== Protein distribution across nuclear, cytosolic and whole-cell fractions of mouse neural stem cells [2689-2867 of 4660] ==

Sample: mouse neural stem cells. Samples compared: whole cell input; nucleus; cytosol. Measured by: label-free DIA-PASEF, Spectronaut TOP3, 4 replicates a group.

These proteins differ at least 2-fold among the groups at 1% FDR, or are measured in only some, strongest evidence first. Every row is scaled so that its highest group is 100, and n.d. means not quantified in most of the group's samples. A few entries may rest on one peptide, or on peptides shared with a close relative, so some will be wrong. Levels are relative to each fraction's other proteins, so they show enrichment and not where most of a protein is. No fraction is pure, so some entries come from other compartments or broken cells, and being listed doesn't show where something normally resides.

* Six5, Homeobox protein SIX5 | whole cell input = 42, nucleus = 100, cytosol = 30
* Gpd1, Glycerol-3-phosphate dehydrogenase [NAD(+)], cytoplasmic | whole cell input = 66, nucleus = 24, cytosol = 100
* Myh9, Myosin-9 | whole cell input = 61, nucleus = 32, cytosol = 100
* Khsrp, Far upstream element-binding protein 2 | whole cell input = 45, nucleus = 100, cytosol = 35
* Banp, Protein BANP | whole cell input = 28, nucleus = 100, cytosol = n.d.
* Rbm26, RNA-binding protein 26 | whole cell input = 43, nucleus = 100, cytosol = 32
* Polr2b, DNA-directed RNA polymerase II subunit RPB2 | whole cell input = 30, nucleus = 100, cytosol = 50
* Aftph, Aftiphilin | whole cell input = 82, nucleus = 32, cytosol = 100
* Mmrn2, Multimerin-2 | whole cell input = 27, nucleus = 100, cytosol = 26
* Zc3h4, Zinc finger CCCH domain-containing protein 4 | whole cell input = 28, nucleus = 100, cytosol = 41
* Pimreg, Protein PIMREG | whole cell input = 57, nucleus = 100, cytosol = 31
* Dhx57, Putative ATP-dependent RNA helicase DHX57 | whole cell input = 62, nucleus = 34, cytosol = 100
* Riok3, Serine/threonine-protein kinase RIO3 | whole cell input = 86, nucleus = 28, cytosol = 100
* Eif2ak4, eIF-2-alpha kinase GCN2 | whole cell input = 66, nucleus = 29, cytosol = 100
* Prag1, Inactive tyrosine-protein kinase PRAG1 | whole cell input = 62, nucleus = 30, cytosol = 100
* Pard3b, Partitioning defective 3 homolog B | whole cell input = 38, nucleus = 100, cytosol = 30
* Plxnb2, Plexin-B2 | whole cell input = 33, nucleus = 100, cytosol = 27
* Leprotl1, Leptin receptor overlapping transcript-like 1 | whole cell input = 100, nucleus = 24, cytosol = 36
* Upf1, Regulator of nonsense transcripts 1 | whole cell input = 67, nucleus = 31, cytosol = 100
* Znf639, Zinc finger protein 639 | whole cell input = 28, nucleus = 100, cytosol = n.d.
* Lcor, Ligand-dependent corepressor | whole cell input = 28, nucleus = 100, cytosol = n.d.
* Setd2, Histone-lysine N-methyltransferase SETD2 | whole cell input = 42, nucleus = 100, cytosol = 33
* Chm, Rab proteins geranylgeranyltransferase component A 1 | whole cell input = 47, nucleus = 20, cytosol = 100
* Tti2, TELO2-interacting protein 2 | whole cell input = 65, nucleus = 32, cytosol = 100
* Cep83, Centrosomal protein of 83 kDa | whole cell input = 28, nucleus = 100, cytosol = 32
* Cisd3, CDGSH iron-sulfur domain-containing protein 3, mitochondrial | whole cell input = 33, nucleus = 100, cytosol = 13
* Abcd2, ATP-binding cassette sub-family D member 2 | whole cell input = 77, nucleus = 100, cytosol = 31
* Stk38, Serine/threonine-protein kinase 38 | whole cell input = 95, nucleus = 39, cytosol = 100
* Agfg2, Arf-GAP domain and FG repeat-containing protein 2 | whole cell input = 100, nucleus = 34, cytosol = 26
* Samd4b, Protein Smaug homolog 2 | whole cell input = 74, nucleus = 36, cytosol = 100
* Tm4sf4, Transmembrane 4 L6 family member 4 | whole cell input = 30, nucleus = 20, cytosol = 100
* Kif5c, Kinesin heavy chain isoform 5C | whole cell input = 59, nucleus = 34, cytosol = 100
* Pomp, Proteasome maturation protein | whole cell input = 55, nucleus = 23, cytosol = 100
* Tom1l2, TOM1-like protein 2 | whole cell input = 94, nucleus = 35, cytosol = 100
* Avl9, Late secretory pathway protein AVL9 homolog | whole cell input = 100, nucleus = 30, cytosol = 90
* Crtc1, CREB-regulated transcription coactivator 1 | whole cell input = 64, nucleus = 25, cytosol = 100
* Ing4, Inhibitor of growth protein 4 | whole cell input = 33, nucleus = 100, cytosol = 35
* Atp2b1, Plasma membrane calcium-transporting ATPase 1 | whole cell input = 59, nucleus = 100, cytosol = 29
* Tead3, Transcriptional enhancer factor TEF-5 | whole cell input = 22, nucleus = 100, cytosol = n.d.
* Mplkip, M-phase-specific PLK1-interacting protein | whole cell input = 58, nucleus = 27, cytosol = 100
* Bclaf1, Bcl-2-associated transcription factor 1 | whole cell input = 39, nucleus = 100, cytosol = 31
* Pcyox1l, Prenylcysteine oxidase 1-like | whole cell input = 91, nucleus = 100, cytosol = 23
* Emc10, ER membrane protein complex subunit 10 | whole cell input = 81, nucleus = 100, cytosol = 28
* Fgfr3, Fibroblast growth factor receptor 3 | whole cell input = 60, nucleus = 100, cytosol = 34
* Amotl1, Angiomotin-like protein 1 | whole cell input = 31, nucleus = 100, cytosol = 27
* Alyref2, Aly/REF export factor 2 | whole cell input = 23, nucleus = 100, cytosol = 26
* Cuedc2, CUE domain-containing protein 2 | whole cell input = 100, nucleus = 26, cytosol = 46
* Dhrs13, Dehydrogenase/reductase SDR family member 13 | whole cell input = 64, nucleus = 100, cytosol = 35
* Tgs1, Trimethylguanosine synthase | whole cell input = 69, nucleus = 36, cytosol = 100
* Cd47, Leukocyte surface antigen CD47 | whole cell input = 57, nucleus = 100, cytosol = 32
* Rpl22, Large ribosomal subunit protein eL22 | whole cell input = 55, nucleus = 30, cytosol = 100
* Fbxw8, F-box/WD repeat-containing protein 8 | whole cell input = 36, nucleus = 100, cytosol = 38
* Bckdk, Branched-chain alpha-ketoacid dehydrogenase kinase | whole cell input = 43, nucleus = 100, cytosol = 30
* Sap130, Histone deacetylase complex subunit SAP130 | whole cell input = 44, nucleus = 100, cytosol = 36
* Reep4, Receptor expression-enhancing protein 4 | whole cell input = 50, nucleus = 100, cytosol = 28
* Tubb5, Tubulin beta-5 chain | whole cell input = 66, nucleus = 33, cytosol = 100
* Znf622, Cytoplasmic 60S subunit biogenesis factor ZNF622 | whole cell input = 100, nucleus = 37, cytosol = 97
* Unc50, Protein unc-50 homolog | whole cell input = 100, nucleus = 55, cytosol = 19
* Nudt16, U8 snoRNA-decapping enzyme | whole cell input = 53, nucleus = 15, cytosol = 100
* Rmi2, RecQ-mediated genome instability protein 2 | whole cell input = 61, nucleus = 36, cytosol = 100
* Fubp1, Far upstream element-binding protein 1 | whole cell input = 42, nucleus = 100, cytosol = 37
* Caskin2, Caskin-2 | whole cell input = 52, nucleus = 100, cytosol = 31
* Xrn2, 5'-3' exoribonuclease 2 | whole cell input = 49, nucleus = 100, cytosol = 35
* Dennd5b, DENN domain-containing protein 5B | whole cell input = 40, nucleus = 100, cytosol = 35
* Mpped1, Metallophosphoesterase domain-containing protein 1 | whole cell input = 33, nucleus = 100, cytosol = 32
* Cops4, COP9 signalosome complex subunit 4 | whole cell input = 59, nucleus = 34, cytosol = 100
* Icam1, Intercellular adhesion molecule 1 | whole cell input = 44, nucleus = 100, cytosol = 23
* Yap1, Transcriptional coactivator YAP1 | whole cell input = 56, nucleus = 28, cytosol = 100
* Smndc1, Survival of motor neuron-related-splicing factor 30 | whole cell input = 34, nucleus = 100, cytosol = 34
* Tsc1, Hamartin | whole cell input = 95, nucleus = 38, cytosol = 100
* Hyal2, Hyaluronidase-2 | whole cell input = 49, nucleus = 100, cytosol = 32
* Acd, Adrenocortical dysplasia protein | whole cell input = 44, nucleus = 100, cytosol = 35
* Scn8a, Sodium channel protein type 8 subunit alpha | whole cell input = 44, nucleus = 18, cytosol = 100
* Stxbp2, Syntaxin-binding protein 2 | whole cell input = 33, nucleus = 100, cytosol = 39
* Elovl5, Very long chain fatty acid elongase 5 | whole cell input = 100, nucleus = 82, cytosol = 31
* Nck1, SH2/SH3 adapter protein Nck1 | whole cell input = 100, nucleus = 32, cytosol = 89
* Elovl2, Very long chain fatty acid elongase 2 | whole cell input = 100, nucleus = 89, cytosol = 28
* Prkab1, 5'-AMP-activated protein kinase subunit beta-1 | whole cell input = 89, nucleus = 37, cytosol = 100
* Chd1l, Chromodomain-helicase-DNA-binding protein 1-like | whole cell input = 47, nucleus = 100, cytosol = 32
* Acap2, Arf-GAP with coiled-coil, ANK repeat and PH domain-containing protein 2 | whole cell input = 71, nucleus = 23, cytosol = 100
* Nmt2, Glycylpeptide N-tetradecanoyltransferase 2 | whole cell input = 74, nucleus = 32, cytosol = 100
* Map2k7, Dual specificity mitogen-activated protein kinase kinase 7 | whole cell input = 100, nucleus = 66, cytosol = 25
* Ap5z1, AP-5 complex subunit zeta-1 | whole cell input = 68, nucleus = 29, cytosol = 100
* Nfya, Nuclear transcription factor Y subunit alpha | whole cell input = 34, nucleus = 100, cytosol = 45
* Chmp4b, Charged multivesicular body protein 4b | whole cell input = 100, nucleus = 32, cytosol = 83
* Sacm1l, Phosphatidylinositol-3-phosphatase SAC1 | whole cell input = 91, nucleus = 100, cytosol = 32
* Puf60, Poly(U)-binding-splicing factor PUF60 | whole cell input = 44, nucleus = 100, cytosol = 37
* Fzd3, Frizzled-3 | whole cell input = 74, nucleus = 100, cytosol = 32
* Dnajc25, DnaJ homolog subfamily C member 25 | whole cell input = 26, nucleus = 100, cytosol = n.d.
* Ap3b1, AP-3 complex subunit beta-1 | whole cell input = 90, nucleus = 36, cytosol = 100
* Ppp2r1a, Serine/threonine-protein phosphatase 2A 65 kDa regulatory subunit A alpha isoform | whole cell input = 62, nucleus = 33, cytosol = 100
* Xrn1, 5'-3' exoribonuclease 1 | whole cell input = 63, nucleus = 36, cytosol = 100
* Nrp1, Neuropilin-1 | whole cell input = 55, nucleus = 100, cytosol = 30
* Zfp62, Zinc finger protein 62 | whole cell input = 68, nucleus = 100, cytosol = 30
* Thrap3, Thyroid hormone receptor-associated protein 3 | whole cell input = 42, nucleus = 100, cytosol = 35
* Etnk1, Ethanolamine kinase 1 | whole cell input = 60, nucleus = 25, cytosol = 100
* Rit1, GTP-binding protein Rit1 | whole cell input = 17, nucleus = 100, cytosol = n.d.
* Ints15, Integrator complex subunit 15 | whole cell input = 47, nucleus = 100, cytosol = 35
* Tmem179b, Transmembrane protein 179B | whole cell input = 100, nucleus = n.d., cytosol = 25
* Tcf7l1, Transcription factor 7-like 1 | whole cell input = 48, nucleus = 100, cytosol = 30
* Rem2, GTP-binding protein REM 2 | whole cell input = 66, nucleus = 28, cytosol = 100
* Polr2g, DNA-directed RNA polymerase II subunit RPB7 | whole cell input = 32, nucleus = 100, cytosol = 53
* Vps11, Vacuolar protein sorting-associated protein 11 homolog | whole cell input = 68, nucleus = 29, cytosol = 100
* Eef1a2, Elongation factor 1-alpha 2 | whole cell input = 73, nucleus = 35, cytosol = 100
* Ubap1, Ubiquitin-associated protein 1 | whole cell input = 100, nucleus = 27, cytosol = 75
* Slbp, Histone RNA hairpin-binding protein | whole cell input = 64, nucleus = 28, cytosol = 100
* Strn3, Striatin-3 | whole cell input = 66, nucleus = 33, cytosol = 100
* Sik3, Serine/threonine-protein kinase SIK3 | whole cell input = 24, nucleus = 100, cytosol = 24
* Rhoa, Transforming protein RhoA | whole cell input = 79, nucleus = 36, cytosol = 100
* Calcoco1, Calcium-binding and coiled-coil domain-containing protein 1 | whole cell input = 59, nucleus = 20, cytosol = 100
* Triobp, TRIO and F-actin-binding protein | whole cell input = 40, nucleus = 100, cytosol = 35
* Enah, Protein enabled homolog | whole cell input = 97, nucleus = 37, cytosol = 100
* Urb1, Nucleolar pre-ribosomal-associated protein 1 | whole cell input = 53, nucleus = 100, cytosol = 28
* Nopchap1, NOP protein chaperone 1 | whole cell input = 68, nucleus = 27, cytosol = 100
* Fam83d, Protein FAM83D | whole cell input = 59, nucleus = 30, cytosol = 100
* Nhsl2, NHS-like protein 2 | whole cell input = 19, nucleus = 100, cytosol = 13
* Renbp, N-acylglucosamine 2-epimerase | whole cell input = 65, nucleus = 25, cytosol = 100
* Ccnq, Cyclin-Q | whole cell input = 28, nucleus = 100, cytosol = n.d.
* Mapt, Microtubule-associated protein tau | whole cell input = 87, nucleus = 31, cytosol = 100
* Tubb2b, Tubulin beta-2B chain | whole cell input = 59, nucleus = 35, cytosol = 100
* Sbno2, Protein strawberry notch homolog 2 | whole cell input = 64, nucleus = 23, cytosol = 100
* Mcam, Cell surface glycoprotein MUC18 | whole cell input = 63, nucleus = 100, cytosol = 28
* Bcr, Breakpoint cluster region protein | whole cell input = 84, nucleus = 38, cytosol = 100
* Rad51, DNA repair protein RAD51 homolog 1 | whole cell input = 74, nucleus = 38, cytosol = 100
* Mis12, Protein MIS12 homolog | whole cell input = 44, nucleus = 100, cytosol = 35
* Wdr13, WD repeat-containing protein 13 | whole cell input = 67, nucleus = 33, cytosol = 100
* Trpc4ap, Short transient receptor potential channel 4-associated protein | whole cell input = 56, nucleus = 29, cytosol = 100
* Canx, Calnexin | whole cell input = 90, nucleus = 100, cytosol = 22
* Mapk7, Mitogen-activated protein kinase 7 | whole cell input = 100, nucleus = 35, cytosol = 100
* Grm1, Metabotropic glutamate receptor 1 | whole cell input = 25, nucleus = 100, cytosol = 33
* Bora, Protein aurora borealis | whole cell input = 84, nucleus = 27, cytosol = 100
* Ss18, Protein SSXT | whole cell input = 27, nucleus = 100, cytosol = 20
* Mtg1, Mitochondrial ribosome-associated GTPase 1 | whole cell input = 45, nucleus = 100, cytosol = 29
* Palld, Palladin | whole cell input = 100, nucleus = 35, cytosol = 87
* Polr2a, DNA-directed RNA polymerase II subunit RPB1 | whole cell input = 29, nucleus = 100, cytosol = 46
* P3h2, Prolyl 3-hydroxylase 2 | whole cell input = 57, nucleus = 100, cytosol = 30
* Necap1, Adaptin ear-binding coat-associated protein 1 | whole cell input = 86, nucleus = 36, cytosol = 100
* Ehd1, EH domain-containing protein 1 | whole cell input = 100, nucleus = 36, cytosol = 84
* Alg10b, Dol-P-Glc:Glc(2)Man(9)GlcNAc(2)-PP-Dol alpha-1,2-glucosyltransferase | whole cell input = 80, nucleus = 100, cytosol = 24
* Dysf, Dysferlin | whole cell input = 52, nucleus = 100, cytosol = 15
* Gpc1, Glypican-1 | whole cell input = 28, nucleus = 100, cytosol = 31
* Eif1ax, Eukaryotic translation initiation factor 1A, X-chromosomal | whole cell input = 51, nucleus = 38, cytosol = 100
* E2f6, Transcription factor E2F6 | whole cell input = 35, nucleus = 100, cytosol = 35
* Slc6a9, Sodium- and chloride-dependent glycine transporter 1 | whole cell input = 86, nucleus = 100, cytosol = 32
* Yaf2, YY1-associated factor 2 | whole cell input = 42, nucleus = 100, cytosol = 29
* Tsc2, Tuberin | whole cell input = 79, nucleus = 31, cytosol = 100
* Tes, Testin | whole cell input = 61, nucleus = 19, cytosol = 100
* Smcr8, Guanine nucleotide exchange protein SMCR8 | whole cell input = 90, nucleus = 38, cytosol = 100
* Znf711, Zinc finger protein 711 | whole cell input = 33, nucleus = 100, cytosol = 14
* Hadhb, Trifunctional enzyme subunit beta, mitochondrial | whole cell input = 51, nucleus = 100, cytosol = 29
* Pan2, PAN2-PAN3 deadenylation complex catalytic subunit Pan2 | whole cell input = 31, nucleus = 100, cytosol = 29
* Zbtb3, Zinc finger and BTB domain-containing protein 3 | whole cell input = 47, nucleus = 100, cytosol = 29
* Phc1, Polyhomeotic-like protein 1 | whole cell input = 46, nucleus = 100, cytosol = 26
* Sdhc, Succinate dehydrogenase cytochrome b560 subunit, mitochondrial | whole cell input = 100, nucleus = 58, cytosol = 29
* Ccdc88c, Protein Daple | whole cell input = 52, nucleus = 100, cytosol = 37
* Larp4, La-related protein 4 | whole cell input = 68, nucleus = 35, cytosol = 100
* Dnm3, Dynamin-3 | whole cell input = 50, nucleus = 100, cytosol = 34
* Alpl, Alkaline phosphatase, tissue-nonspecific isozyme | whole cell input = 21, nucleus = 100, cytosol = 21
* Dpcd, Protein DPCD | whole cell input = 62, nucleus = 31, cytosol = 100
* Ctnnd1, Catenin delta-1 | whole cell input = 62, nucleus = 100, cytosol = 37
* Ssbp2, Single-stranded DNA-binding protein 2 | whole cell input = 46, nucleus = 100, cytosol = 34
* Creb5, Cyclic AMP-responsive element-binding protein 5 | whole cell input = 63, nucleus = 100, cytosol = 37
* Ppp1r8, Nuclear inhibitor of protein phosphatase 1 | whole cell input = 51, nucleus = 100, cytosol = 34
* Lcorl, Ligand-dependent nuclear receptor corepressor-like protein | whole cell input = 23, nucleus = 100, cytosol = 41
* Mcm3, DNA replication licensing factor MCM3 | whole cell input = 55, nucleus = 32, cytosol = 100
* Ubap2, Ubiquitin-associated protein 2 | whole cell input = 100, nucleus = 37, cytosol = 95
* Pelp1, Proline-, glutamic acid- and leucine-rich protein 1 | whole cell input = 43, nucleus = 100, cytosol = 27
* Wipi2, WD repeat domain phosphoinositide-interacting protein 2 | whole cell input = 100, nucleus = 28, cytosol = 60
* Ints7, Integrator complex subunit 7 | whole cell input = 47, nucleus = 100, cytosol = 35
* Hexb, Beta-hexosaminidase subunit beta | whole cell input = 44, nucleus = 100, cytosol = 31
* Ctc1, CST complex subunit CTC1 | whole cell input = 60, nucleus = 37, cytosol = 100
* Pde5a, cGMP-specific 3',5'-cyclic phosphodiesterase | whole cell input = 55, nucleus = 31, cytosol = 100
* Clptm1, Putative lipid scramblase CLPTM1 | whole cell input = 100, nucleus = 86, cytosol = 25
* Mgat1, Alpha-1,3-mannosyl-glycoprotein 2-beta-N-acetylglucosaminyltransferase | whole cell input = 60, nucleus = 100, cytosol = 17
* Epn2, Epsin-2 | whole cell input = 44, nucleus = 100, cytosol = 38
* Sun1, SUN domain-containing protein 1 | whole cell input = 41, nucleus = 100, cytosol = 29
* Midn, Midnolin | whole cell input = 57, nucleus = 28, cytosol = 100
* Taf11, Transcription initiation factor TFIID subunit 11 | whole cell input = 41, nucleus = 100, cytosol = 33
* Pik3r2, Phosphatidylinositol 3-kinase regulatory subunit beta | whole cell input = 65, nucleus = 25, cytosol = 100